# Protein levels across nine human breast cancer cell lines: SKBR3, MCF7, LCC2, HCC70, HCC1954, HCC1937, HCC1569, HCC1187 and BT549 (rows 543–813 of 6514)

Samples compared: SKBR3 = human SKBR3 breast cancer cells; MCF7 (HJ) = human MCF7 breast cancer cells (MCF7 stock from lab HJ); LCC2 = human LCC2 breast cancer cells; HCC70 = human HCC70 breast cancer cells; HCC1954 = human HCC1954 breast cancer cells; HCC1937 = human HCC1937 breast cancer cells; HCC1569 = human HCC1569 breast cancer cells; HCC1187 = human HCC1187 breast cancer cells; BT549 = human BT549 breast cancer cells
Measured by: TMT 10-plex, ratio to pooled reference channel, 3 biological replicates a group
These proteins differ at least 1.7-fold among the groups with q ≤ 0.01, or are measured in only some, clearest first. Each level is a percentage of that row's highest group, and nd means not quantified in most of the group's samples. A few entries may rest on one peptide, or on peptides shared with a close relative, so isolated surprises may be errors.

Symbol,Accession,Protein,SKBR3,MCF7 (HJ),LCC2,HCC70,HCC1954,HCC1937,HCC1569,HCC1187,BT549
ABI3BP,Q7Z7G0,Target of Nesh-SH3,20,17,16,13,15,16,18,15,100
AKR1B1,P15121,Aldo-keto reductase family 1 member B1,20,19,18,75,18,100,27,25,56
TES,Q9UGI8,Testin,100,32,31,58,46,35,32,64,22
PLA2G4A,P47712,Cytosolic phospholipase A2,39,23,24,100,38,35,83,36,55
PLAT,P00750,Tissue-type plasminogen activator,10,10,12,15,100,21,18,17,26
SCEL,O95171,Sciellin,29,19,18,49,100,100,26,24,21
ACAA2,P42765,"3-ketoacyl-CoA thiolase, mitochondrial",46,33,54,47,23,40,67,100,50
GRB7,Q14451,Growth factor receptor-bound protein 7,41,18,19,20,100,19,36,19,19
COL6A1,P12109,Collagen alpha-1(VI) chain,19,18,18,23,22,92,100,24,47
ATP6V1B1,P15313,"V-type proton ATPase subunit B, kidney isoform",100,29,22,37,16,25,18,16,17
PPP2R5E,Q16537,Serine/threonine-protein phosphatase 2A 56 kDa regulatory subunit epsilon isoform,62,100,86,74,69,54,55,21,50
OLR1,P78380,Oxidized low-density lipoprotein receptor 1,9,5,5,8,5,100,9,9,9
SORBS2,O94875,Sorbin and SH3 domain-containing protein 2,18,17,16,71,21,35,100,26,27
SLC25A6,P12236,ADP/ATP translocase 3,100,54,67,24,85,45,54,32,59
APLP2,Q06481,Amyloid beta precursor like protein 2,33,25,25,38,36,48,75,36,100
RMDN1,Q96DB5,Regulator of microtubule dynamics protein 1,100,71,71,32,31,33,47,24,25
EGFR,P00533,Epidermal growth factor receptor,39,25,23,100,57,68,30,69,88
DCBLD2,Q96PD2,"Discoidin, CUB and LCCL domain-containing protein 2",19,23,15,37,56,31,30,21,100
BBOX1,O75936,Gamma-butyrobetaine dioxygenase,18,10,11,86,15,20,20,100,23
LCP1,P13796,Plastin-2,21,13,24,16,16,100,19,20,16
ROR1,Q01973,Inactive tyrosine-protein kinase transmembrane receptor ROR1,12,13,13,27,23,33,15,100,21
CYP4X1,Q8N118,Cytochrome P450 4X1,10,12,11,100,12,17,15,21,12
RHOBTB3,O94955,Rho-related BTB domain-containing protein 3,35,63,22,34,41,25,100,17,23
SPTLC3,Q9NUV7,Serine palmitoyltransferase 3,69,22,25,38,26,56,100,83,32
IDO1,P14902,"Indoleamine 2,3-dioxygenase 1",11,11,13,15,28,13,18,14,100
FAM83B,Q5T0W9,Protein FAM83B,19,100,44,43,60,56,24,31,28
KLK6,Q92876,Kallikrein-6,17,17,16,19,100,61,23,26,17
CYRIA,Q9H0Q0,CYFIP-related Rac1 interactor A,100,18,24,27,18,19,20,45,15
FTH1,P02794,Ferritin heavy chain,25,43,44,28,31,34,45,67,100
AGPS,O00116,"Alkyldihydroxyacetonephosphate synthase, peroxisomal",22,21,22,74,42,100,41,52,43
CLPTM1L,Q96KA5,Lipid scramblase CLPTM1L,27,22,19,38,100,34,26,24,30
SEPTIN3,Q9UH03,Neuronal-specific septin-3,18,24,25,74,24,29,90,100,28
ITGA5,P08648,Integrin alpha-5,17,21,18,56,23,33,28,32,100
RAI14,Q9P0K7,Ankycorbin,41,22,28,70,100,36,37,44,94
LAPTM4A,Q15012,Lysosomal-associated transmembrane protein 4A,12,14,18,15,13,13,16,16,100
ITPR2,Q14571,"Inositol 1,4,5-trisphosphate-gated calcium channel ITPR2",23,31,22,41,20,37,100,29,29
TTC39A,Q5SRH9,Tetratricopeptide repeat protein 39A,100,45,42,45,22,21,18,22,16
SORT1,Q99523,Sortilin,100,75,62,39,41,57,20,32,19
ISOC1,Q96CN7,Isochorismatase domain-containing protein 1,34,100,64,31,28,27,28,35,22
SMIM14,Q96QK8,Small integral membrane protein 14,22,100,30,32,24,21,17,10,18
ISYNA1,Q9NPH2,Inositol-3-phosphate synthase 1,18,20,26,31,20,22,22,100,22
DPYSL4,O14531,Dihydropyrimidinase-related protein 4,19,24,21,18,18,21,44,100,44
CRTAP,O75718,Cartilage-associated protein,18,22,19,29,33,40,47,25,100
TENT5A,Q96IP4,Terminal nucleotidyltransferase 5A,19,19,13,19,15,15,20,16,100
PPL,O60437,Periplakin,54,62,45,100,45,61,26,35,25
PTGFRN,Q9P2B2,Prostaglandin F2 receptor negative regulator,26,24,23,100,28,38,23,30,21
AKT3,Q9Y243,RAC-gamma serine/threonine-protein kinase,16,13,15,17,16,29,100,16,42
SOX10,P56693,Transcription factor SOX-10,7,7,7,7,8,8,100,8,11
SAMD9L,Q8IVG5,Sterile alpha motif domain-containing protein 9-like,14,15,13,53,25,23,18,100,34
KLRG2,A4D1S0,Killer cell lectin-like receptor subfamily G member 2,100,20,15,18,10,23,10,28,14
IGF2BP2,Q9Y6M1,Insulin-like growth factor 2 mRNA-binding protein 2,21,21,24,52,62,73,100,26,69
SAMD9,Q5K651,Sterile alpha motif domain-containing protein 9,13,13,15,77,100,21,21,29,25
BGN,ENSG00000269168,biglycan,17,11,10,19,15,17,60,100,22
MACROD2,A1Z1Q3,ADP-ribose glycohydrolase MACROD2,63,100,19,20,14,14,29,65,24
SLC26A2,P50443,Sulfate transporter,18,16,21,17,20,32,100,25,27
EXT1,Q16394,Exostosin-1,20,20,16,28,100,42,31,37,63
ATG7,O95352,Ubiquitin-like modifier-activating enzyme ATG7,43,48,47,37,33,61,28,24,100
CA9,Q16790,Carbonic anhydrase 9,16,13,13,100,12,21,24,12,31
INPP1,P49441,Inositol polyphosphate 1-phosphatase,18,21,26,64,24,100,26,28,23
GSTM3,P21266,Glutathione S-transferase Mu 3,100,61,97,33,41,39,27,21,33
GUCY1B1,Q02153,Guanylate cyclase soluble subunit beta-1,13,11,13,40,14,16,15,100,19
DPY19L1,Q2PZI1,Protein C-mannosyl-transferase DPY19L1,19,47,28,100,38,40,61,20,53
IGF1R,P08069,Insulin-like growth factor 1 receptor,28,100,46,35,39,30,81,23,34
MAGED1,ENSG00000268018,"melanoma antigen family D, 1",50,65,57,34,21,34,46,100,77
NEXN,Q0ZGT2,Nexilin,14,16,15,22,17,100,22,44,49
TMEM135,Q86UB9,Transmembrane protein 135,100,22,24,32,16,17,24,22,18
IGFBP3,P17936,Insulin-like growth factor-binding protein 3,12,15,13,100,36,52,15,20,28
SCCPDH,Q8NBX0,Saccharopine dehydrogenase-like oxidoreductase,25,57,22,100,23,39,28,58,39
CD14,P08571,Monocyte differentiation antigen CD14,15,12,12,100,14,23,12,41,15
SUN2,Q9UH99,SUN domain-containing protein 2,25,23,24,45,29,31,100,35,46
KLK5,Q9Y337,Kallikrein-5,25,21,22,32,91,100,31,54,27
KYNU,Q16719,Kynureninase,47,100,34,28,77,23,31,20,42
SYT1,P21579,Synaptotagmin-1,22,100,66,28,21,19,17,18,84
IL18,Q14116,Interleukin-18,44,18,19,34,73,100,24,22,22
PDZK1,ENSG00000265111,PDZ domain containing 1,20,26,100,19,25,23,18,41,19
CEP170,Q5SW79,Centrosomal protein of 170 kDa,26,32,32,43,53,67,81,81,100
DPF3,Q92784,Zinc finger protein DPF3,15,11,10,10,10,11,12,17,100
CPM,P14384,Carboxypeptidase M,87,23,23,19,19,28,33,22,100
ACADM,P11310,"Medium-chain specific acyl-CoA dehydrogenase, mitochondrial",49,23,30,100,32,42,32,48,40
WLS,Q5T9L3,Protein wntless homolog,36,21,21,68,38,57,37,59,100
SVIL,O95425,Supervillin,23,48,32,73,57,52,35,100,67
STEAP1,Q9UHE8,STEAP1 protein,12,12,12,100,18,20,15,13,18
TNIP1,Q15025,TNFAIP3-interacting protein 1,29,26,31,21,29,34,25,30,100
SLC43A3,Q8NBI5,Equilibrative nucleobase transporter 1,15,16,14,48,63,59,25,45,100
ZNF385A,Q96PM9,Zinc finger protein 385A,100,25,59,41,25,32,21,18,16
UGT8,Q16880,2-hydroxyacylsphingosine 1-beta-galactosyltransferase,15,15,15,28,15,19,100,14,18
PRKCD,Q05655,Protein kinase C delta type,100,57,48,40,40,34,44,39,24
SAT2,Q96F10,Thialysine N-epsilon-acetyltransferase,37,25,15,24,16,20,38,19,100
ABCC4,O15439,ATP-binding cassette sub-family C member 4,19,29,23,21,28,28,71,18,100
SLC39A6,Q13433,Zinc transporter ZIP6,25,100,40,27,24,22,31,27,33
GLB1L2,Q8IW92,Beta-galactosidase-1-like protein 2,17,47,33,27,21,100,47,71,34
KIAA0754,ENSG00000255103,,25,23,21,31,36,43,35,51,100
IFIT1,P09914,Antiviral innate immune response effector IFIT1,23,24,29,63,40,85,33,63,100
FGFR4,P22455,Fibroblast growth factor receptor 4,23,17,100,19,31,20,38,17,18
DOK1,Q99704,Docking protein 1,18,43,100,21,26,36,25,15,15
NHERF2,Q15599,Na(+)/H(+) exchange regulatory cofactor NHE-RF2,100,36,66,39,41,39,31,39,25
IGF2R,P11717,Cation-independent mannose-6-phosphate receptor,58,35,35,25,28,32,43,45,100
CRIP2,P52943,Cysteine-rich protein 2,100,83,67,81,34,26,41,59,40
TRIM22,Q8IYM9,E3 ubiquitin-protein ligase TRIM22,10,11,11,26,10,17,13,100,19
VCAM1,P19320,Vascular cell adhesion protein 1,9,10,10,13,13,14,13,100,16
MYO5B,Q9ULV0,Unconventional myosin-Vb,52,49,30,100,55,34,35,63,23
OAS3,Q9Y6K5,2'-5'-oligoadenylate synthase 3,23,27,44,100,45,52,43,85,71
RIN3,Q8TB24,Ras and Rab interactor 3,25,24,19,100,20,62,39,96,89
PHGDH,O43175,D-3-phosphoglycerate dehydrogenase,25,30,48,100,29,45,34,85,28
TTC39B,Q5VTQ0,Tetratricopeptide repeat protein 39B,20,35,19,100,53,26,28,24,19
CAB39L,Q9H9S4,Calcium-binding protein 39-like,40,46,49,100,30,27,36,25,23
GRHL1,Q9NZI5,Grainyhead-like protein 1 homolog,100,35,47,55,64,40,41,77,24
SERPINH1,P50454,Serpin H1,27,38,37,43,31,55,88,80,100
ARMT1,Q9H993,Damage-control phosphatase ARMT1,34,100,86,35,37,22,24,22,25
ASS1,P00966,Argininosuccinate synthase,83,24,35,71,50,50,44,100,23
EML1,O00423,Echinoderm microtubule-associated protein-like 1,19,100,27,23,17,17,16,15,36
FMNL2,Q96PY5,Formin-like protein 2,25,25,26,50,52,100,53,81,81
ITGB2,P05107,Integrin beta-2,23,23,18,25,73,36,100,46,25
HELZ2,Q9BYK8,3'-5' exoribonuclease HELZ2,25,44,37,47,36,65,36,60,100
MYO5C,Q9NQX4,Unconventional myosin-Vc,63,100,71,74,38,49,26,34,25
IRS1,P35568,Insulin receptor substrate 1,16,100,38,27,21,17,21,17,21
TMEM65,Q6PI78,Transmembrane protein 65,100,31,35,45,46,25,35,22,26
H1-1,Q02539,Histone H1.1,23,23,22,86,22,100,73,60,43
ODC1,P11926,Ornithine decarboxylase,18,15,19,14,24,34,14,100,18
POF1B,Q8WVV4,Protein POF1B,37,54,82,100,24,24,23,24,21
CD63,P08962,CD63 antigen,20,38,27,28,28,29,53,19,100
HSPB1,P04792,Heat shock protein beta-1,45,100,45,50,62,37,37,26,28
IFNGR1,P15260,Interferon gamma receptor 1,16,16,16,28,23,25,19,30,100
SPTB,P11277,"Spectrin beta chain, erythrocytic",14,14,16,17,24,18,16,100,21
PLPP3,O14495,Phospholipid phosphatase 3,22,23,16,67,63,26,31,53,100
ZNF512,Q96ME7,Zinc finger protein 512,72,49,54,38,23,74,26,100,76
FGFR1,P11362,Fibroblast growth factor receptor 1,25,23,26,27,22,25,35,100,90
ARMCX1,Q9P291,Armadillo repeat-containing X-linked protein 1,17,100,14,24,15,16,15,30,81
KDF1,Q8NAX2,Keratinocyte differentiation factor 1,74,43,52,100,53,45,37,62,14
ANO1,Q5XXA6,Anoctamin-1,17,16,15,23,100,55,26,39,20
ALPL,P05186,"Alkaline phosphatase, tissue-nonspecific isozyme",14,13,12,100,14,23,13,14,12
CCDC9B,Q6ZUT6,Coiled-coil domain-containing protein 9B,51,21,21,46,65,100,44,56,21
NEDD9,Q14511,Enhancer of filamentation 1,28,58,20,27,88,51,23,100,23
SH3TC2,Q8TF17,SH3 domain and tetratricopeptide repeat-containing protein 2,15,15,16,37,49,100,40,23,18
CTHRC1,Q96CG8,Collagen triple helix repeat-containing protein 1,14,12,16,13,14,12,100,12,34
PLEKHA4,Q9H4M7,Pleckstrin homology domain-containing family A member 4,24,24,25,27,26,52,51,100,47
ALDH5A1,P51649,"Succinate-semialdehyde dehydrogenase, mitochondrial",28,100,56,59,45,50,39,63,26
RIPK3,Q9Y572,Receptor-interacting serine/threonine-protein kinase 3,100,16,19,29,14,15,13,13,12
IFIT3,O14879,Interferon-induced protein with tetratricopeptide repeats 3,17,15,18,63,42,84,29,57,100
SLC43A2,Q8N370,Large neutral amino acids transporter small subunit 4,28,37,17,19,25,23,18,42,100
PDIA3,P30101,Protein disulfide-isomerase A3,40,25,31,48,37,42,100,45,44
CNTNAP1,P78357,Contactin-associated protein 1,16,15,14,18,17,18,100,21,76
STING1,Q86WV6,Stimulator of interferon genes protein,34,27,24,74,100,67,80,28,36
SH3BP4,Q9P0V3,SH3 domain-binding protein 4,100,24,31,32,60,31,36,24,30
BICDL2,A1A5D9,BICD family-like cargo adapter 2,29,35,39,100,31,44,22,31,23
ZNF800,Q2TB10,Zinc finger protein 800,100,30,34,29,32,20,42,30,25
SPRY4,Q9C004,Protein sprouty homolog 4,45,21,27,19,36,33,33,26,100
FRMD3,A2A2Y4,FERM domain-containing protein 3,17,20,40,26,33,61,100,27,23
CNN2,Q99439,Calponin-2,44,27,24,51,100,61,35,60,59
ZFYVE21,Q9BQ24,Zinc finger FYVE domain-containing protein 21,34,100,54,36,39,30,22,40,33
PBK,Q96KB5,Lymphokine-activated killer T-cell-originated protein kinase,29,45,44,26,41,31,49,50,100
ERICH5,Q6P6B1,Glutamate-rich protein 5,13,14,15,14,14,87,14,100,17
ATP6V0A4,Q9HBG4,V-type proton ATPase 116 kDa subunit a 4,100,15,33,19,31,21,21,17,14
SLC44A1,Q8WWI5,Choline transporter-like protein 1,35,63,46,100,50,52,39,62,23
ATAD3B,Q5T9A4,ATPase family AAA domain-containing protein 3B,42,24,20,42,51,35,28,33,100
PRAME,P78395,Melanoma antigen preferentially expressed in tumors,13,11,21,31,23,11,65,100,28
PKP2,Q99959,Plakophilin-2,38,30,45,68,40,100,25,41,20
TCN1,P20061,Transcobalamin-1,10,9,11,100,14,18,9,12,10
CNDP2,Q96KP4,Cytosolic non-specific dipeptidase,77,39,36,51,41,23,100,29,35
SLC16A1,P53985,Monocarboxylate transporter 1,22,23,23,56,34,100,41,34,77
FREM2,Q5SZK8,FRAS1-related extracellular matrix protein 2,44,50,100,22,25,22,20,20,20
RND3,P61587,Rho-related GTP-binding protein RhoE,25,17,17,42,100,40,41,23,95
SEC11C,Q9BY50,Signal peptidase complex catalytic subunit SEC11C,100,17,30,23,48,38,38,20,22
SHROOM2,Q13796,Protein Shroom2,24,100,78,29,32,37,35,37,26
FAAH,O00519,Fatty-acid amide hydrolase 1,73,100,67,88,49,33,48,71,21
HLA-B,P01889,"HLA class I histocompatibility antigen, B alpha chain",20,18,17,60,25,59,28,100,32
BLTP3B,A0JNW5,Bridge-like lipid transfer protein family member 3B,100,43,43,38,26,37,48,26,44
NNT,Q13423,"NAD(P) transhydrogenase, mitochondrial",27,69,59,62,29,69,77,80,100
MBP,P02686,Myelin basic protein,15,17,19,100,59,43,37,18,34
SLC2A10,O95528,"Solute carrier family 2, facilitated glucose transporter member 10",20,34,28,15,14,15,100,11,13
INA,Q16352,Alpha-internexin,11,10,9,10,11,28,13,12,100
ESAM,Q96AP7,Endothelial cell-selective adhesion molecule,89,28,34,100,26,46,23,28,19
ACAT1,P24752,"Acetyl-CoA acetyltransferase, mitochondrial",100,31,39,42,36,42,89,26,69
PCM1,Q15154,Pericentriolar material 1 protein,34,44,44,27,32,46,32,82,100
CSRP2,Q16527,Cysteine and glycine-rich protein 2,23,22,24,20,25,28,48,100,70
BDH2,Q9BUT1,Dehydrogenase/reductase SDR family member 6,21,15,38,51,18,23,100,30,19
TMEM51,Q9NW97,Transmembrane protein 51,20,22,19,100,31,39,20,32,30
PTBP2,Q9UKA9,Polypyrimidine tract-binding protein 2,23,27,24,31,32,32,100,52,35
SH3PXD2A,Q5TCZ1,SH3 and PX domain-containing protein 2A,17,15,17,27,24,28,100,58,47
POGLUT3,Q7Z4H8,Protein O-glucosyltransferase 3,27,34,30,31,22,39,100,22,46
LLGL2,Q6P1M3,LLGL scribble cell polarity complex component 2,63,100,42,44,39,36,27,35,27
SMPDL3A,Q92484,Cyclic GMP-AMP phosphodiesterase SMPDL3A,61,30,100,16,29,16,21,25,16
ATP11C,Q8NB49,Phospholipid-transporting ATPase IG,25,47,54,48,45,39,58,90,100
ERAP1,Q9NZ08,Endoplasmic reticulum aminopeptidase 1,26,27,26,39,42,45,45,47,100
DGKA,P23743,Diacylglycerol kinase alpha,21,51,20,100,19,83,47,24,29
DLX6,P56179,Homeobox protein DLX-6,10,11,10,11,15,16,100,12,17
ANXA3,P12429,Annexin A3,36,42,28,63,98,100,35,57,26
SFXN2,Q96NB2,Sideroflexin-2,50,100,34,27,21,20,21,17,19
COPZ2,Q9P299,Coatomer subunit zeta-2,18,23,22,68,20,44,100,19,32
MDK,P21741,Midkine,12,18,13,25,10,24,100,81,98
SNCG,O76070,Gamma-synuclein,57,15,20,46,100,16,18,14,17
CENPV,Q7Z7K6,Centromere protein V,21,33,30,29,68,77,100,46,94
ELF5,Q9UKW6,ETS-related transcription factor Elf-5,30,11,23,11,12,18,11,100,13
THBS1,P07996,Thrombospondin-1,26,51,31,25,88,38,33,50,100
NDRG3,Q9UGV2,Protein NDRG3,100,25,38,31,25,31,47,29,36
SLC5A1,P13866,Sodium/glucose cotransporter 1,11,21,11,100,14,37,19,24,20
TMX4,Q9H1E5,Thioredoxin-related transmembrane protein 4,14,36,22,43,22,17,100,29,39
CKAP4,Q07065,Cytoskeleton-associated protein 4,32,32,33,59,38,29,100,27,61
LAMB2,P55268,Laminin subunit beta-2,23,47,28,59,27,51,33,28,100
RBBP8NL,Q8NC74,RBBP8 N-terminal-like protein,100,71,59,57,36,27,35,45,21
AHR,P35869,Aryl hydrocarbon receptor,46,32,22,100,57,39,21,40,42
ECHDC3,Q96DC8,"Enoyl-CoA hydratase domain-containing protein 3, mitochondrial",24,13,16,45,23,22,100,53,27
CYB5R3,P00387,NADH-cytochrome b5 reductase 3,32,24,25,38,32,34,100,35,49
PPP1R18,Q6NYC8,Phostensin,27,26,23,52,56,41,34,100,97
TPM2,P07951,Tropomyosin beta chain,23,16,15,56,18,21,100,18,82
DAPK1,P53355,Death-associated protein kinase 1,25,21,22,52,38,100,29,59,54
NDRG2,Q9UN36,Protein NDRG2,31,53,67,100,64,49,52,28,21
NBEAL2,Q6ZNJ1,Neurobeachin-like protein 2,100,53,64,53,48,43,27,34,30
FLNC,Q14315,Filamin-C,18,17,17,20,18,100,39,30,21
PLOD1,Q02809,"Procollagen-lysine,2-oxoglutarate 5-dioxygenase 1",29,23,25,40,28,40,100,28,92
VANGL2,Q9ULK5,Vang-like protein 2,15,17,18,68,21,45,37,100,15
GATM,P50440,"Glycine amidinotransferase, mitochondrial",21,24,19,79,22,100,25,25,20
GDA,Q9Y2T3,Guanine deaminase,15,18,16,100,16,69,61,20,21
SLC25A24,Q6NUK1,Mitochondrial adenyl nucleotide antiporter SLC25A24,35,100,48,77,48,47,27,33,53
ARRDC3,Q96B67,Arrestin domain-containing protein 3,10,16,10,11,14,12,13,12,100
ARHGAP23,ENSG00000225485,Rho GTPase activating protein 23,18,20,18,24,26,100,27,48,48
GPX8,Q8TED1,Probable glutathione peroxidase 8,19,20,21,36,29,28,22,49,100
MXRA5,Q9NR99,Matrix-remodeling-associated protein 5,22,16,17,100,22,19,15,21,15
SYTL4,Q96C24,Synaptotagmin-like protein 4,60,75,47,100,83,47,32,41,28
SLC27A3,Q5K4L6,Long-chain fatty acid transport protein 3,93,100,74,47,48,25,43,39,25
PIP4P2,Q8N4L2,"Type 2 phosphatidylinositol 4,5-bisphosphate 4-phosphatase",19,34,33,52,24,52,77,17,100
JCAD,Q9P266,Junctional cadherin 5-associated protein,12,12,10,15,15,27,18,100,15
LTBP3,Q9NS15,Latent-transforming growth factor beta-binding protein 3,27,26,22,54,34,75,100,45,82
GRAMD2B,Q96HH9,GRAM domain-containing protein 2B,23,28,24,56,48,100,74,33,80
SPATS2L,Q9NUQ6,SPATS2-like protein,28,64,29,88,76,100,53,71,37
DDX43,Q9NXZ2,Probable ATP-dependent RNA helicase DDX43,18,100,88,23,22,18,20,17,23
CANT1,Q8WVQ1,Soluble calcium-activated nucleotidase 1,100,43,65,30,38,34,23,37,29
GBP4,Q96PP9,Guanylate-binding protein 4,20,20,19,100,20,54,18,24,38
LBH,Q53QV2,Protein LBH,17,17,14,21,18,21,29,100,26
PLCE1,Q9P212,"1-phosphatidylinositol 4,5-bisphosphate phosphodiesterase epsilon-1",49,21,19,34,32,33,100,39,66
MYO7A,ENSG00000261910,myosin VIIA,100,13,22,16,13,13,12,13,14
CYP1B1,Q16678,Cytochrome P450 1B1,24,24,16,30,24,22,17,100,44
EVPL,Q92817,Envoplakin,85,75,57,100,65,58,29,50,28
TMEM38A,Q9H6F2,Trimeric intracellular cation channel type A,16,21,15,100,24,42,21,31,15
CEACAM5,P06731,Cell adhesion molecule CEACAM5,18,100,18,31,83,19,25,18,19
TSTD1,Q8NFU3,Thiosulfate:glutathione sulfurtransferase,100,51,65,40,38,33,29,25,23
CTNNAL1,Q9UBT7,Alpha-catulin,23,50,57,29,75,56,44,30,100
SIRPA,P78324,Tyrosine-protein phosphatase non-receptor type substrate 1,10,12,10,25,28,46,100,14,62
ATP2B1,P20020,Plasma membrane calcium-transporting ATPase 1,33,51,49,46,35,44,41,26,100
IFI44L,Q53G44,Interferon-induced protein 44-like,17,16,14,100,17,23,19,43,28
MOB3B,Q86TA1,MOB kinase activator 3B,92,13,20,51,17,50,32,100,18
CAMKK1,Q8N5S9,Calcium/calmodulin-dependent protein kinase kinase 1,100,29,36,26,34,22,37,25,26
HSD17B2,P37059,17-beta-hydroxysteroid dehydrogenase type 2,76,9,15,13,10,16,9,100,14
SYT11,Q9BT88,Synaptotagmin-11,13,14,12,15,13,17,17,16,100
RELB,Q01201,Transcription factor RelB,31,20,16,27,46,35,32,100,70
SCD,O00767,Stearoyl-CoA desaturase,27,32,42,27,29,27,83,33,100
LMO4,P61968,LIM domain transcription factor LMO4,43,33,44,48,30,15,70,100,55
MYO9A,B2RTY4,Unconventional myosin-IXa,49,46,41,38,41,36,100,23,38
DGLUCY,Q7Z3D6,"D-glutamate cyclase, mitochondrial",45,20,24,22,20,66,42,100,24
LRP1,Q07954,Prolow-density lipoprotein receptor-related protein 1,23,30,26,34,27,33,73,76,100
BRIP1,Q9BX63,Fanconi anemia group J protein,19,81,100,26,40,25,23,25,22
SHISA2,Q6UWI4,Protein shisa-2 homolog,7,12,8,11,10,21,10,12,100
UGGT2,Q9NYU1,UDP-glucose:glycoprotein glucosyltransferase 2,33,24,24,34,27,37,48,48,100
PALLD,Q8WX93,Palladin,20,21,30,33,45,100,39,27,25
UAP1L1,Q3KQV9,UDP-N-acetylhexosamine pyrophosphorylase-like protein 1,100,45,35,24,25,24,30,28,32
CRELD2,Q6UXH1,Protein disulfide isomerase CRELD2,59,27,33,59,29,43,100,52,51
SLC30A4,O14863,Probable proton-coupled zinc antiporter SLC30A4,55,34,23,18,47,49,38,76,100
EML2,O95834,Echinoderm microtubule-associated protein-like 2,50,45,38,100,50,46,32,23,23
KIRREL1,Q96J84,Kin of IRRE-like protein 1,19,18,19,23,36,48,49,55,100
BLMH,Q13867,Bleomycin hydrolase,100,33,58,23,39,44,50,41,36
ADAMTS4,O75173,A disintegrin and metalloproteinase with thrombospondin motifs 4,16,21,15,24,18,22,78,22,100
DCDC2,Q9UHG0,Doublecortin domain-containing protein 2,9,100,52,17,12,10,11,10,9
MYOF,Q9NZM1,Myoferlin,29,48,33,93,67,61,32,40,100
PARP4,Q9UKK3,Protein mono-ADP-ribosyltransferase PARP4,27,35,45,100,87,57,32,36,95
HOXC11,O43248,Homeobox protein Hox-C11,23,19,58,50,100,31,93,18,45
ALDH3A1,P30838,"Aldehyde dehydrogenase, dimeric NADP-preferring",14,18,15,17,18,100,14,16,28
ZC3HAV1L,Q96H79,Zinc finger CCCH-type antiviral protein 1-like,40,27,33,51,24,35,100,44,60
MREG,Q8N565,Melanoregulin,30,100,82,40,31,28,28,27,24
PDLIM4,P50479,PDZ and LIM domain protein 4,24,21,20,72,23,61,25,100,33
SH3GLB2,Q9NR46,Endophilin-B2,36,100,35,42,28,37,24,27,30
EPHB2,P29323,Ephrin type-B receptor 2,19,30,20,100,46,46,23,61,23